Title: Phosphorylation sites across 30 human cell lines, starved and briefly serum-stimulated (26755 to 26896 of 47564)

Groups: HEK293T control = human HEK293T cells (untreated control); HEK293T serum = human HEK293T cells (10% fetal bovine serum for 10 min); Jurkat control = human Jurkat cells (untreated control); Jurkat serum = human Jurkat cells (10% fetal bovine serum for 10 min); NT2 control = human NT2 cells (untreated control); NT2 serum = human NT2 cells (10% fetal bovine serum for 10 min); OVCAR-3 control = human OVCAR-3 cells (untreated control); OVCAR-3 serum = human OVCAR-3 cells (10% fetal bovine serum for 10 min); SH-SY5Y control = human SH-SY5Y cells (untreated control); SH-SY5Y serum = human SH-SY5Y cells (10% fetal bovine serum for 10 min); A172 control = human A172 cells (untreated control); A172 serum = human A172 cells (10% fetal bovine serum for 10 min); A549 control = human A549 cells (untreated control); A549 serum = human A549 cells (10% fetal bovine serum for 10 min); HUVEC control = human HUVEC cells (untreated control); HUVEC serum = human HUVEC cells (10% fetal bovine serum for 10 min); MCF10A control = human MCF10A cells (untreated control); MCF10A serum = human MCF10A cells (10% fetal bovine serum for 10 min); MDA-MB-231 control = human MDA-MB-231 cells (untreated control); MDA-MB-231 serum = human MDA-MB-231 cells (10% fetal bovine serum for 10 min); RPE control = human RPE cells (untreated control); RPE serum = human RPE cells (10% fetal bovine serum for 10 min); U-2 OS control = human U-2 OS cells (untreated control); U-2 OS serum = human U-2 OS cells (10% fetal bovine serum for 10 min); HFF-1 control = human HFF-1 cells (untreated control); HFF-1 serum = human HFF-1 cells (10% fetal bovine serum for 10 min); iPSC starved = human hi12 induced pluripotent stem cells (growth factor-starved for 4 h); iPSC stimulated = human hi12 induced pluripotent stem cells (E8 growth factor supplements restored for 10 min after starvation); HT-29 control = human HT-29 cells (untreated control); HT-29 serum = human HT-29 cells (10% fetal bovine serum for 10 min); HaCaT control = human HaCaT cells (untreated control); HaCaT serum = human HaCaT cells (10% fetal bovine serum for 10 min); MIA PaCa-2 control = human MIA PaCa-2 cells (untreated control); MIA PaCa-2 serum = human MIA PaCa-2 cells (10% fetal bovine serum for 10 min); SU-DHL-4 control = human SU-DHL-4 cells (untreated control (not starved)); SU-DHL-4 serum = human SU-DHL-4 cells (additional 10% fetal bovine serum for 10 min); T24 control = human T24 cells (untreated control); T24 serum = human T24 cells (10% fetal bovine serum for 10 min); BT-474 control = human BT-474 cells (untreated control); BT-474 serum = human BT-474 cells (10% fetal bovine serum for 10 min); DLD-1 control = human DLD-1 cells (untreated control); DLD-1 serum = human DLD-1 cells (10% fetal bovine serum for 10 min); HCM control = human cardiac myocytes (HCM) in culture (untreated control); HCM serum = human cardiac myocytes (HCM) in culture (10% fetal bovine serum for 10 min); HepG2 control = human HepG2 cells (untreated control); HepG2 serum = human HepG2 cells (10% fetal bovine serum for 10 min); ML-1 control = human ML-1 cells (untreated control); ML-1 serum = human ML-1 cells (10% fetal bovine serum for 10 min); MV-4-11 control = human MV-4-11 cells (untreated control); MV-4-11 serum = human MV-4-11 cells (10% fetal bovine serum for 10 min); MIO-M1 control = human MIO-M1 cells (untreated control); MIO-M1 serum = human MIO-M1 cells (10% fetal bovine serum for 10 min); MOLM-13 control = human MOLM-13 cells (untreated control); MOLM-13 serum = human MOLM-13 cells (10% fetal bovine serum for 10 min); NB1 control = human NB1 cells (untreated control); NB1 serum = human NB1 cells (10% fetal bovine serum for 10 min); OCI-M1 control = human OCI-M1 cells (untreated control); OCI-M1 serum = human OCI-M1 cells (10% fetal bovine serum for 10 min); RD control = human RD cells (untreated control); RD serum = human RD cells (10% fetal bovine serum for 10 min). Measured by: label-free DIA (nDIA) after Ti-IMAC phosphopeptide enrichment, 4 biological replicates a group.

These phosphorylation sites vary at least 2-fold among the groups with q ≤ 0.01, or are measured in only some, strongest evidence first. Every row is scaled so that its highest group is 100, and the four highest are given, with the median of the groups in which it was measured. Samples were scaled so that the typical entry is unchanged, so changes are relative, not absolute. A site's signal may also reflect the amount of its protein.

• R3HDM2 S37 (R3H domain-containing protein 2) [Q9Y2K5] [HaCaT serum (100), HaCaT control (86), HT-29 serum (86), MIA PaCa-2 control (71), median of 8 (71)]
• SF3B2 S303 (Splicing factor 3B subunit 2) [Q13435] [A549 control (100), SU-DHL-4 serum (93), A549 serum (81), MCF10A serum (71), median of 10 (58)]
• BCR S377 (Breakpoint cluster region protein) [P11274] [HT-29 control (100), HUVEC control (63), HT-29 serum (54), HEK293T control (40), median of 22 (13)]
• IFIT3 S478 (Interferon-induced protein with tetratricopeptide repeats 3) [O14879] [RD serum (100), RD control (60), MIA PaCa-2 control (38), MDA-MB-231 serum (38), median of 14 (11)]
• UBAP2L T275 (Ubiquitin-associated protein 2-like) [Q14157] [MIO-M1 serum (100), MCF10A serum (65), NT2 serum (52), HCM control (41), median of 22 (15)]
• BCORL1 S603 (BCL-6 corepressor-like protein 1) [Q5H9F3] [SU-DHL-4 control (100), MCF10A control (99), SU-DHL-4 serum (82), HFF-1 control (79), median of 32 (37)]
• TBX18 S8 (T-box transcription factor TBX18) [O95935] [RD control (100), RD serum (91), HFF-1 control (27), HFF-1 serum (20), median of 12 (17)]
• RRP36 S58 (Ribosomal RNA processing protein 36 homolog) [Q96EU6] [iPSC stimulated (100), U-2 OS control (83), HEK293T serum (74), iPSC starved (73), median of 26 (28)]
• RFX5 S185 (DNA-binding protein RFX5) [P48382] [SU-DHL-4 control (100), SU-DHL-4 serum (96), NB1 serum (63), NB1 control (59), median of 60 (22)]
• PEAK1 S568 (Inactive tyrosine-protein kinase PEAK1) [Q9H792] [OVCAR-3 control (100), T24 serum (100), OVCAR-3 serum (91), SH-SY5Y control (81), median of 40 (37)]
• ZNF217 S980 (Zinc finger protein 217) [O75362] [BT-474 serum (100), MV-4-11 serum (95), MV-4-11 control (74), BT-474 control (71), median of 34 (13)]
• CHD6 S1839 (Chromodomain-helicase-DNA-binding protein 6) [Q8TD26] [T24 serum (100), iPSC stimulated (65), DLD-1 serum (59), iPSC starved (53), median of 40 (18)]
• SRRM2 S2407 (Serine/arginine repetitive matrix protein 2) [Q9UQ35] [HEK293T control (100), NT2 control (96), MIA PaCa-2 serum (86), MIA PaCa-2 control (85), median of 60 (42)]
• SRRM2 T2409 (Serine/arginine repetitive matrix protein 2) [Q9UQ35] [HEK293T control (100), NT2 control (96), MIA PaCa-2 serum (86), MIA PaCa-2 control (85), median of 60 (42)]
• LARP1 T785 (La-related protein 1) [Q6PKG0] [ML-1 serum (100), HCM serum (95), ML-1 control (86), MIO-M1 serum (85), median of 60 (44)]
• LARP1 T788 (La-related protein 1) [Q6PKG0] [ML-1 serum (100), HCM serum (95), ML-1 control (86), MIO-M1 serum (85), median of 60 (44)]
• SEC62 T343 (Translocation protein SEC62) [Q99442] [SU-DHL-4 serum (100), SU-DHL-4 control (48), HUVEC control (46), T24 serum (43), median of 30 (18)]
• RUNX1T1 S41 (Protein CBFA2T1) [Q06455] [iPSC starved (100), iPSC stimulated (88), NB1 serum (72), NB1 control (61), median of 16 (22)]
• NASP S610 (Nuclear autoantigenic sperm protein) [P49321] [SU-DHL-4 control (100), SU-DHL-4 serum (64), Jurkat control (23), OCI-M1 serum (22), median of 12 (14)]
• EZR T533 (Ezrin) [P15311] [DLD-1 control (100), NB1 serum (75), MIO-M1 control (74), MIO-M1 serum (59), median of 14 (14)]
• TMPO S158 (Lamina-associated polypeptide 2, isoform alpha) [P42166] [SU-DHL-4 serum (100), NB1 serum (61), T24 serum (36), SU-DHL-4 control (35), median of 20 (7)]
• USP6NL Y551 (USP6 N-terminal-like protein) [Q92738] [MCF10A control (100), HaCaT control (78), U-2 OS control (77), HepG2 control (69), median of 28 (9)]
• CDKAL1 T499 (Threonylcarbamoyladenosine tRNA methylthiotransferase) [Q5VV42] [OCI-M1 serum (100), OCI-M1 control (98), MOLM-13 serum (36), DLD-1 serum (36), median of 30 (20)]
• SASH1 S1031 (SAM and SH3 domain-containing protein 1) [O94885] [HUVEC control (100), MOLM-13 control (88), MOLM-13 serum (71), OVCAR-3 serum (69), median of 18 (19)]
• DAB2IP S53 (Disabled homolog 2-interacting protein) [Q5VWQ8] [OVCAR-3 control (100), OVCAR-3 serum (87), NT2 control (72), NT2 serum (72), median of 32 (11)]
• PRRT3 S841 (Proline-rich transmembrane protein 3) [Q5FWE3] [U-2 OS serum (100), OVCAR-3 control (91), OVCAR-3 serum (78), U-2 OS control (73), median of 14 (25)]
• C6orf132 S906 (Uncharacterized protein C6orf132) [Q5T0Z8] [OVCAR-3 control (100), OVCAR-3 serum (85), HaCaT serum (85), HaCaT control (64), median of 10 (51)]
• MAGED2 S218 (Melanoma-associated antigen D2) [Q9UNF1] [MIO-M1 serum (100), MDA-MB-231 serum (39), ML-1 serum (24), RPE serum (19), median of 18 (9)]
• KMT2D T1865 (Histone-lysine N-methyltransferase 2D) [O14686] [MV-4-11 serum (100), A549 control (98), MV-4-11 control (96), HEK293T serum (95), median of 60 (58)]
• EIF2B4 T137 (Translation initiation factor eIF2B subunit delta) [Q9UI10] [MCF10A serum (100), OVCAR-3 serum (85), U-2 OS serum (71), ML-1 serum (71), median of 38 (30)]
• TNKS1BP1 S1199 (182 kDa tankyrase-1-binding protein) [Q9C0C2] [BT-474 control (100), BT-474 serum (73), MCF10A serum (48), HaCaT control (40), median of 32 (9)]
• SRSF9 S189 (Serine/arginine-rich splicing factor 9) [Q13242] [MIA PaCa-2 serum (100), MIA PaCa-2 control (97), SU-DHL-4 serum (58), NT2 serum (58), median of 60 (33)]
• ANXA1 T223 (Annexin A1) [P04083] [HFF-1 control (100), HCM control (86), HCM serum (82), HFF-1 serum (81), median of 18 (24)]
• ZNF407 S1194 (Zinc finger protein 407) [Q9C0G0] [BT-474 control (100), Jurkat serum (90), BT-474 serum (88), SU-DHL-4 control (67), median of 32 (24)]
• TROAP S278 (Tastin) [Q12815] [OVCAR-3 control (100), OVCAR-3 serum (78), T24 serum (41), U-2 OS control (36), median of 30 (18)]
• ATXN7L2 S179 (Ataxin-7-like protein 2) [Q5T6C5] [NT2 control (100), NT2 serum (96), HEK293T control (82), HEK293T serum (82), median of 36 (34)]
• CKAP2 S534 (Cytoskeleton-associated protein 2) [Q8WWK9] [MDA-MB-231 serum (100), Jurkat control (87), MV-4-11 serum (72), Jurkat serum (65), median of 20 (17)]
• BLTP1 S1436 (Bridge-like lipid transfer protein family member 1) [Q2LD37] [HUVEC serum (100), DLD-1 control (37), HT-29 control (35), ML-1 control (33), median of 26 (11)]
• RB1CC1 S1370 (RB1-inducible coiled-coil protein 1) [Q8TDY2] [RPE control (100), A549 control (55), RPE serum (48), A549 serum (36), median of 26 (11)]
• HIVEP1 S681 (Zinc finger protein 40) [P15822] [BT-474 control (100), HepG2 control (87), HT-29 control (69), HEK293T control (67), median of 32 (24)]
• PCDHGA2 Y896 (Protocadherin gamma-A2) [Q9Y5H1] [HCM control (100), HCM serum (100), HFF-1 control (13), HFF-1 serum (10), median of 8 (8)]
• SRRM2 S1404 (Serine/arginine repetitive matrix protein 2) [Q9UQ35] [NT2 control (100), HEK293T control (97), HEK293T serum (88), Jurkat serum (87), median of 60 (43)]
• PLCB1 S417 (1-phosphatidylinositol 4,5-bisphosphate phosphodiesterase beta-1) [Q9NQ66] [ML-1 control (100), HepG2 control (90), HepG2 serum (78), HFF-1 serum (69), median of 18 (26)]
• KMT2A S3036 (Histone-lysine N-methyltransferase 2A) [Q03164] [MIA PaCa-2 serum (100), HT-29 serum (97), HT-29 control (88), HaCaT serum (80), median of 60 (41)]
• CLN3 S14 (Battenin) [Q13286] [MOLM-13 serum (100), MOLM-13 control (99), MIA PaCa-2 control (98), MIA PaCa-2 serum (95), median of 48 (19)]
• ZNF608 S493 (Zinc finger protein 608) [Q9ULD9] [SU-DHL-4 control (100), SU-DHL-4 serum (77), SH-SY5Y control (22), U-2 OS control (21), median of 12 (18)]
• NUP107 S11 (Nuclear pore complex protein Nup107) [P57740] [HFF-1 serum (100), HEK293T control (78), OCI-M1 serum (74), HCM serum (71), median of 60 (47)]
• PSMB6 S216 (Proteasome subunit beta type-6) [P28072] [HaCaT serum (100), BT-474 serum (95), BT-474 control (74), HaCaT control (61), median of 8 (44)]
• MYLK S1151 (Myosin light chain kinase, smooth muscle) [Q15746] [HFF-1 control (100), RPE control (77), HFF-1 serum (64), RPE serum (53), median of 10 (39)]
• NCOR1 T590 (Nuclear receptor corepressor 1) [O75376] [HCM serum (100), HCM control (97), BT-474 serum (66), BT-474 control (47), median of 8 (43)]
• DEDD S9 (Death effector domain-containing protein) [O75618] [U-2 OS serum (100), OCI-M1 serum (90), U-2 OS control (83), MCF10A serum (78), median of 38 (33)]
• NPHP3 S59 (Nephrocystin-3) [Q7Z494] [A172 control (100), HFF-1 control (88), HCM control (73), HCM serum (67), median of 28 (11)]
• ENO1 T205 (Alpha-enolase) [P06733] [Jurkat control (100), MV-4-11 control (94), MV-4-11 serum (90), ML-1 control (85), median of 36 (22)]
• ANKRD63 S258 (Ankyrin repeat domain-containing protein 63) [C9JTQ0] [HEK293T serum (100), HEK293T control (97), NB1 serum (82), ML-1 control (70), median of 12 (25)]
• STK11IP S761 (Serine/threonine-protein kinase 11-interacting protein) [Q8N1F8] [MCF10A control (100), SU-DHL-4 control (92), SU-DHL-4 serum (89), MCF10A serum (73), median of 60 (42)]
• CCNB1 S53 (G2/mitotic-specific cyclin-B1) [P14635] [HEK293T control (100), HT-29 control (91), BT-474 control (86), MIO-M1 control (48), median of 20 (16)]
• RETREG1 S151 (Reticulophagy regulator 1) [Q9H6L5] [NB1 serum (100), A172 serum (92), DLD-1 serum (71), A172 control (66), median of 14 (42)]
• MFSD6 S755 (Major facilitator superfamily domain-containing protein 6) [Q6ZSS7] [Jurkat serum (100), RPE control (86), RPE serum (83), Jurkat control (77), median of 14 (47)]
• CCNI S366 (Cyclin-I) [Q14094] [BT-474 control (100), BT-474 serum (84), ML-1 control (83), HCM control (62), median of 16 (22)]
• LARP1 S591 (La-related protein 1) [Q6PKG0] [SU-DHL-4 control (100), SU-DHL-4 serum (69), A172 serum (24), HepG2 serum (24), median of 28 (10)]
• MATK S501 (Megakaryocyte-associated tyrosine-protein kinase) [P42679] [MOLM-13 control (100), MOLM-13 serum (97), MV-4-11 serum (84), MV-4-11 control (79), median of 18 (9)]
• EIF2D S237 (Eukaryotic translation initiation factor 2D) [P41214] [HaCaT serum (100), HaCaT control (78), Jurkat control (72), OVCAR-3 control (56), median of 16 (9)]
• TOX3 S529 (TOX high mobility group box family member 3) [O15405] [BT-474 control (100), HepG2 control (65), BT-474 serum (50), HepG2 serum (50), median of 8 (12)]
• KIAA1191 S182 (Putative monooxygenase p33MONOX) [Q96A73] [MIA PaCa-2 serum (100), MIA PaCa-2 control (88), HT-29 control (34), OVCAR-3 serum (11), median of 6 (11)]
• PABPN1 S150 (Polyadenylate-binding protein 2) [Q86U42] [A549 control (100), A549 serum (94), NT2 serum (89), NT2 control (85), median of 60 (42)]
• TEDC2 S159 (Tubulin epsilon and delta complex protein 2) [Q7L2K0] [HaCaT serum (100), U-2 OS serum (52), OVCAR-3 serum (50), A549 serum (48), median of 30 (8)]
• FBXO10 S342 (F-box only protein 10) [Q9UK96] [SU-DHL-4 serum (100), SU-DHL-4 control (65), NT2 control (46), HEK293T control (35), median of 14 (9)]
• ZDHHC8 T351 (Palmitoyltransferase ZDHHC8) [Q9ULC8] [HCM control (100), HCM serum (83), MIO-M1 control (73), ML-1 control (71), median of 20 (40)]
• INO80D T746 (INO80 complex subunit D) [Q53TQ3] [iPSC stimulated (100), iPSC starved (84), MV-4-11 serum (61), MOLM-13 serum (58), median of 8 (58)]
• SLTM S1002 (SAFB-like transcription modulator) [Q9NWH9] [SU-DHL-4 control (100), SU-DHL-4 serum (88), SH-SY5Y control (75), NT2 control (74), median of 60 (43)]
• CLASP1 S1196 (CLIP-associating protein 1) [Q7Z460] [SH-SY5Y control (100), NB1 control (85), A172 control (78), MCF10A control (76), median of 60 (41)]
• ARF1 T140 (ADP-ribosylation factor 1) [P84077] [HT-29 control (100), HT-29 serum (96), SU-DHL-4 serum (<1), SU-DHL-4 control (<1)]
• MPHOSPH6 T124 (M-phase phosphoprotein 6) [Q99547] [DLD-1 serum (100), OCI-M1 control (83), DLD-1 control (79), T24 control (71), median of 32 (40)]
• WWC1 S257 (Protein KIBRA) [Q8IX03] [MDA-MB-231 serum (100), MDA-MB-231 control (80), NB1 serum (71), HepG2 serum (53), median of 22 (23)]
• CDK20 T161 (Cyclin-dependent kinase 20) [Q8IZL9] [HFF-1 serum (100), HFF-1 control (98), RPE control (97), RPE serum (72), median of 10 (9)]
• DCBLD1 Y600 (Discoidin, CUB and LCCL domain-containing protein 1) [Q8N8Z6] [U-2 OS serum (100), U-2 OS control (96), HCM control (16), RPE serum (14), median of 16 (6)]
• BEND3 S146 (BEN domain-containing protein 3) [Q5T5X7] [iPSC starved (100), iPSC stimulated (84), NB1 serum (60), NT2 control (47), median of 18 (19)]
• TRIM29 T476 (Tripartite motif-containing protein 29) [Q14134] [HaCaT serum (100), HaCaT control (95), HT-29 control (16), HT-29 serum (14), median of 8 (8)]
• NCOR1 S2151 (Nuclear receptor corepressor 1) [O75376] [MV-4-11 serum (100), MV-4-11 control (92), SU-DHL-4 serum (86), SU-DHL-4 control (76), median of 60 (54)]
• RAP1GAP S515 (Rap1 GTPase-activating protein 1) [P47736] [HT-29 serum (100), HT-29 control (96), A549 control (35), OVCAR-3 control (29), median of 16 (21)]
• SLC25A5 Y195 (ADP/ATP translocase 2) [P05141] [SU-DHL-4 control (100), HT-29 control (61), SU-DHL-4 serum (53), HT-29 serum (33), median of 12 (7)]
• DACH1 S725 (Dachshund homolog 1) [Q9UI36] [MOLM-13 serum (100), MOLM-13 control (74), NB1 serum (2), NB1 control (<1)]
• NCL T501 (Nucleolin) [P19338] [U-2 OS serum (100), A549 serum (89), MDA-MB-231 serum (80), A549 control (72), median of 24 (35)]
• FAM120A S638 (Constitutive coactivator of PPAR-gamma-like protein 1) [Q9NZB2] [MOLM-13 serum (100), SU-DHL-4 control (93), MIA PaCa-2 serum (80), DLD-1 control (69), median of 32 (42)]
• CEP170 S223 (Centrosomal protein of 170 kDa) [Q5SW79] [SH-SY5Y serum (100), SH-SY5Y control (61), RPE control (54), RPE serum (48), median of 20 (22)]
• RBM14 T572 (RNA-binding protein 14) [Q96PK6] [MV-4-11 serum (100), SU-DHL-4 control (93), MV-4-11 control (87), HepG2 control (77), median of 60 (37)]
• ZNF148 T167 (Zinc finger protein 148) [Q9UQR1] [OVCAR-3 control (100), T24 control (64), OVCAR-3 serum (63), DLD-1 serum (60), median of 28 (33)]
• FOS S362 (Protein c-Fos) [P01100] [MCF10A control (100), MCF10A serum (53), MOLM-13 control (8), MOLM-13 serum (<1)]
• AKAP12 S1391 (A-kinase anchor protein 12) [Q02952] [OVCAR-3 serum (100), OVCAR-3 control (76), T24 serum (33), A549 control (9), median of 10 (5)]
• CTTN Y421 (Src substrate cortactin) [Q14247] [OVCAR-3 serum (100), HUVEC control (95), HUVEC serum (92), OCI-M1 serum (57), median of 26 (8)]
• CYGB S75 (Cytoglobin) [Q8WWM9] [HCM serum (100), HCM control (83), NB1 control (3), SH-SY5Y serum (3), median of 8 (1)]
• AHNAK2 S4095 (Protein AHNAK2) [Q8IVF2] [HCM control (100), HCM serum (82), MCF10A serum (74), A172 serum (62), median of 14 (32)]
• BRD2 S334 (Bromodomain-containing protein 2) [P25440] [SU-DHL-4 serum (100), SU-DHL-4 control (76), HEK293T control (26), NT2 control (16), median of 16 (6)]
• RHBDF1 T183 (Inactive rhomboid protein 1) [Q96CC6] [HCM serum (100), ML-1 serum (76), RPE serum (70), HUVEC serum (66), median of 22 (33)]
• WDFY3 S1942 (WD repeat and FYVE domain-containing protein 3) [Q8IZQ1] [HUVEC control (100), U-2 OS control (45), A172 control (44), iPSC starved (43), median of 20 (17)]
• SECISBP2L S251 (Selenocysteine insertion sequence-binding protein 2-like) [Q93073] [MCF10A serum (100), RPE serum (83), MCF10A control (70), MDA-MB-231 serum (54), median of 42 (13)]
• FOXK1 Y640 (Forkhead box protein K1) [P85037] [MCF10A serum (100), T24 control (69), U-2 OS serum (63), BT-474 serum (62), median of 28 (35)]
• TNRC6B S567 (Trinucleotide repeat-containing gene 6B protein) [Q9UPQ9] [T24 control (100), T24 serum (99), HaCaT control (90), NT2 control (81), median of 32 (24)]
• MCM2 S31 (DNA replication licensing factor MCM2) [P49736] [NT2 control (100), HEK293T control (82), Jurkat serum (54), Jurkat control (54), median of 20 (27)]
• TRAF3IP1 T444 (TRAF3-interacting protein 1) [Q8TDR0] [RPE serum (100), RPE control (94), ML-1 serum (82), ML-1 control (74), median of 18 (13)]
• CDCA7L S321 (Cell division cycle-associated 7-like protein) [Q96GN5] [iPSC stimulated (100), DLD-1 serum (71), U-2 OS serum (67), T24 serum (42), median of 16 (9)]
• CMTM8 S27 (CKLF-like MARVEL transmembrane domain-containing protein 8) [Q8IZV2] [HepG2 serum (100), HepG2 control (99), NB1 serum (74), NB1 control (69), median of 44 (11)]
• SPEG S2166 (Striated muscle preferentially expressed protein kinase) [Q15772] [HCM serum (100), A172 serum (79), MIO-M1 serum (61), RPE serum (28), median of 12 (8)]
• ATRX S1244 (Transcriptional regulator ATRX) [P46100] [A549 control (100), Jurkat serum (80), SH-SY5Y serum (73), A172 control (65), median of 52 (31)]
• RFX7 S299 (DNA-binding protein RFX7) [Q2KHR2] [NB1 serum (100), NB1 control (87), OCI-M1 control (84), OCI-M1 serum (83), median of 38 (49)]
• SUZ12 S175 (Polycomb protein SUZ12) [Q15022] [MOLM-13 serum (100), SU-DHL-4 serum (81), MOLM-13 control (73), U-2 OS control (49), median of 22 (20)]
• NHERF2 S183 (Na(+)/H(+) exchange regulatory cofactor NHE-RF2) [Q15599] [OVCAR-3 control (100), T24 control (97), HT-29 serum (89), T24 serum (78), median of 20 (12)]
• MID1 T78 (E3 ubiquitin-protein ligase Midline-1) [O15344] [HUVEC serum (100), NT2 control (82), HEK293T control (67), HUVEC control (63), median of 22 (38)]
• SH3GL2 S262 (Endophilin-A1) [Q99962] [DLD-1 serum (100), HFF-1 serum (96), HFF-1 control (74), iPSC starved (71), median of 10 (54)]
• DCAF8 S27 (DDB1- and CUL4-associated factor 8) [Q5TAQ9] [RPE serum (100), U-2 OS control (97), A172 serum (79), OCI-M1 control (76), median of 26 (16)]
• DNPH1 S123 (5-hydroxymethyl-dUMP N-hydrolase) [O43598] [SU-DHL-4 control (100), SU-DHL-4 serum (85), OCI-M1 control (84), OCI-M1 serum (78), median of 26 (29)]
• RBM6 S1025 (RNA-binding protein 6) [P78332] [NT2 control (100), NT2 serum (93), SU-DHL-4 control (84), SU-DHL-4 serum (80), median of 60 (43)]
• G6PD Y503 (Glucose-6-phosphate 1-dehydrogenase) [P11413] [A549 serum (100), A549 control (94), U-2 OS control (9), HT-29 control (8), median of 10 (6)]
• CCT8 S162 (T-complex protein 1 subunit theta) [P50990] [MOLM-13 serum (100), MOLM-13 control (88), RD control (30), RD serum (28), median of 28 (12)]
• TRIM28 S138 (Transcription intermediary factor 1-beta) [Q13263] [Jurkat serum (100), BT-474 control (91), BT-474 serum (73), OCI-M1 control (70), median of 38 (18)]
• PYGB S527 (Glycogen phosphorylase, brain form) [P11216] [MCF10A serum (100), MCF10A control (81), HT-29 control (51), HT-29 serum (40), median of 10 (13)]
• SRSF8 S196 (Serine/arginine-rich splicing factor 8) [Q9BRL6] [DLD-1 control (100), DLD-1 serum (94), HT-29 control (92), HEK293T control (91), median of 42 (38)]
• CAD S1321 (Multifunctional protein CAD) [P27708] [SU-DHL-4 control (100), SU-DHL-4 serum (74), OCI-M1 control (30), OCI-M1 serum (30), median of 10 (23)]
• PFAS Y538 (Phosphoribosylformylglycinamidine synthase) [O15067] [SU-DHL-4 control (100), SU-DHL-4 serum (83), MV-4-11 serum (21), MV-4-11 control (18), median of 10 (12)]
• VPS13B S1812 (Intermembrane lipid transfer protein VPS13B) [Q7Z7G8] [OVCAR-3 control (100), A172 control (98), HCM control (95), U-2 OS control (84), median of 36 (40)]
• SPEG S2933 (Striated muscle preferentially expressed protein kinase) [Q15772] [A172 control (100), A172 serum (90), RD serum (72), RD control (71), median of 16 (18)]
• USP28 S67 (Ubiquitin carboxyl-terminal hydrolase 28) [Q96RU2] [iPSC starved (100), RD serum (99), ML-1 serum (99), RD control (96), median of 20 (33)]
• PTPN18 Y389 (Tyrosine-protein phosphatase non-receptor type 18) [Q99952] [SU-DHL-4 control (100), SU-DHL-4 serum (60), OVCAR-3 control (6), MV-4-11 control (4), median of 10 (2)]
• AFTPH S411 (Aftiphilin) [Q6ULP2] [U-2 OS serum (100), U-2 OS control (67), iPSC stimulated (52), HUVEC serum (45), median of 32 (16)]
• DCBLD2 S727 (Discoidin, CUB and LCCL domain-containing protein 2) [Q96PD2] [A549 serum (100), A172 control (87), A549 control (85), T24 serum (82), median of 20 (39)]
• SCAF4 S154 (SR-related and CTD-associated factor 4) [O95104] [SU-DHL-4 control (100), SU-DHL-4 serum (92), MIA PaCa-2 serum (91), MIA PaCa-2 control (84), median of 60 (39)]
• ATG4B S34 (Cysteine protease ATG4B) [Q9Y4P1] [ML-1 control (100), ML-1 serum (98), HepG2 serum (62), HepG2 control (61), median of 16 (35)]
• RAB3GAP1 S379 (Rab3 GTPase-activating protein catalytic subunit) [Q15042] [MCF10A serum (100), ML-1 serum (63), HCM serum (40), HFF-1 serum (34), median of 20 (9)]
• SYTL4 S221 (Synaptotagmin-like protein 4) [Q96C24] [HCM serum (100), HaCaT serum (98), HCM control (90), OCI-M1 serum (74), median of 26 (25)]
• ADIRF S22 (Adipogenesis regulatory factor) [Q15847] [HaCaT control (100), MCF10A control (86), HaCaT serum (81), MCF10A serum (66), median of 10 (16)]
• NOC2L S49 (Nucleolar complex protein 2 homolog) [Q9Y3T9] [HEK293T control (100), HEK293T serum (91), SH-SY5Y control (88), SH-SY5Y serum (86), median of 60 (46)]
• DDX54 S75 (ATP-dependent RNA helicase DDX54) [Q8TDD1] [Jurkat serum (100), HEK293T serum (97), DLD-1 control (95), MCF10A control (93), median of 60 (57)]
• BNC2 S367 (Zinc finger protein basonuclin-2) [Q6ZN30] [RPE serum (100), RPE control (60), U-2 OS control (55), U-2 OS serum (50), median of 14 (39)]
• ATP2B1 S1177 (Plasma membrane calcium-transporting ATPase 1) [P20020] [SU-DHL-4 control (100), SU-DHL-4 serum (99), HaCaT control (15), HaCaT serum (6), median of 8 (4)]
• SLC12A7 S108 (Solute carrier family 12 member 7) [Q9Y666] [U-2 OS serum (100), U-2 OS control (96), MIA PaCa-2 control (40), HepG2 serum (32), median of 24 (16)]
• CCDC9 T389 (Coiled-coil domain-containing protein 9) [Q9Y3X0] [iPSC starved (100), iPSC stimulated (98), SU-DHL-4 control (95), U-2 OS serum (92), median of 20 (42)]
• PRRC2A S516 (Protein PRRC2A) [P48634] [OVCAR-3 control (100), OVCAR-3 serum (<1)]
• UBA6 S16 (Ubiquitin-like modifier-activating enzyme 6) [A0AVT1] [U-2 OS control (100), SU-DHL-4 serum (59), HUVEC serum (48), SU-DHL-4 control (40), median of 14 (15)]
• ZFC3H1 S42 (Zinc finger C3H1 domain-containing protein) [O60293] [HaCaT serum (100), MV-4-11 control (37), RPE serum (33), MOLM-13 serum (33), median of 14 (17)]
• TMPRSS13 S90 (Transmembrane protease serine 13) [Q9BYE2] [BT-474 control (100), BT-474 serum (74), DLD-1 control (51), DLD-1 serum (30), median of 6 (30)]
• WDCP S299 (WD repeat and coiled-coil-containing protein) [Q9H6R7] [RD serum (100), RD control (90), Jurkat serum (90), OCI-M1 serum (79), median of 20 (45)]
• ZC3H18 T796 (Zinc finger CCCH domain-containing protein 18) [Q86VM9] [SU-DHL-4 control (100), HepG2 serum (90), HepG2 control (86), SU-DHL-4 serum (86), median of 60 (53)]